**Fecal metabolites of human infants and toddlers at 2.5, 6, 14 and 30 months of age (GC-TOF MS)**

Stool samples from children in a birth cohort were collected by parents at four ages, from early infancy to two and a half years, and frozen within a day. Small molecules were extracted and profiled by untargeted gas chromatography–time-of-flight mass spectrometry. Across this window, the diet shifts from breast milk or formula to solid food, and the gut microbiota moves from a few early colonizers such as Bifidobacterium, Bacteroides and Escherichia towards a more adult-like community. The cohort includes both breastfed and non-breastfed children.

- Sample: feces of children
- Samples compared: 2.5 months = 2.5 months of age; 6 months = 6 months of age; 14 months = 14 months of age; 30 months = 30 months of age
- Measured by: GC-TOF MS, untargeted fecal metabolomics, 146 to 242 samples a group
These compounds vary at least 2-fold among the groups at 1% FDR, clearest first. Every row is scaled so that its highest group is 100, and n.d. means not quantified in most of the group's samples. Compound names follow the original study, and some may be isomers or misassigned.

- 3,4-Dihydroxyhydrocinnamic acid | 2.5 months = <1, 6 months = 100, 14 months = 36, 30 months = 11
- Arachidonic acid | 2.5 months = 100, 6 months = 16, 14 months = 6, 30 months = 7
- 4-Hydroxyphenylacetic acid | 2.5 months = 7, 6 months = 88, 14 months = 100, 30 months = 33
- Threitol | 2.5 months = 2, 6 months = 55, 14 months = 100, 30 months = 63
- Ribose | 2.5 months = 17, 6 months = 100, 14 months = 95, 30 months = 92
- Pinitol | 2.5 months = 9, 6 months = 100, 14 months = 25, 30 months = 6
- 3-(3-Hydroxyphenyl)propionic acid | 2.5 months = 5, 6 months = 9, 14 months = 87, 30 months = 100
- Fucose | 2.5 months = 100, 6 months = 20, 14 months = 2, 30 months = 1
- Putrescine | 2.5 months = 100, 6 months = 73, 14 months = 23, 30 months = 17
- 3,4-Dihydroxyphenylacetic acid | 2.5 months = 10, 6 months = 100, 14 months = 39, 30 months = 10
- 4-Hydroxyphenyllactic acid | 2.5 months = 88, 6 months = 100, 14 months = 31, 30 months = 25
- 1-Pentadecanol | 2.5 months = 11, 6 months = 17, 14 months = 62, 30 months = 100
- Ribonic acid | 2.5 months = 16, 6 months = 100, 14 months = 29, 30 months = 8
- Quinolinic acid | 2.5 months = 89, 6 months = 100, 14 months = 31, 30 months = 28
- Succinic acid | 2.5 months = 100, 6 months = 14, 14 months = 65, 30 months = 44
- Palmitoleic acid | 2.5 months = 100, 6 months = 27, 14 months = 41, 30 months = 76
- Ribitol | 2.5 months = 37, 6 months = 100, 14 months = 93, 30 months = 76
- Hexose | 2.5 months = 31, 6 months = 24, 14 months = 85, 30 months = 100
- Altrose | 2.5 months = 100, 6 months = 73, 14 months = 44, 30 months = 38
- 5-Oxoproline | 2.5 months = 100, 6 months = 54, 14 months = 30, 30 months = 27
- Trehalose | 2.5 months = 36, 6 months = 67, 14 months = 100, 30 months = 54
- Galactonic acid | 2.5 months = 30, 6 months = 28, 14 months = 89, 30 months = 100
- Aconitic acid | 2.5 months = 38, 6 months = 100, 14 months = 71, 30 months = 44
- CAR 16:0 | 2.5 months = 36, 6 months = 100, 14 months = 43, 30 months = 39
- N-Acetylglutamic acid | 2.5 months = 42, 6 months = 100, 14 months = 40, 30 months = 46
- Pentadecanoic acid | 2.5 months = 46, 6 months = 52, 14 months = 62, 30 months = 100
- Pantothenic acid | 2.5 months = 49, 6 months = 85, 14 months = 99, 30 months = 100

Fucose is highest at 2.5 months and nearly disappears by 14 and 30 months, which fits the breakdown of fucosylated human milk oligosaccharides during early breastfeeding. 4-Hydroxyphenyllactic acid, an aromatic lactic acid made by bifidobacteria, is highest in the first six months. In contrast, 3-(3-hydroxyphenyl)propionic acid, a microbial product of dietary polyphenols, rises in the older children eating solid food. 4-Hydroxyphenylacetic acid, a microbial product of polyphenols and aromatic amino acids, climbs from 6 months, peaks at 14 months and falls again by 30 months.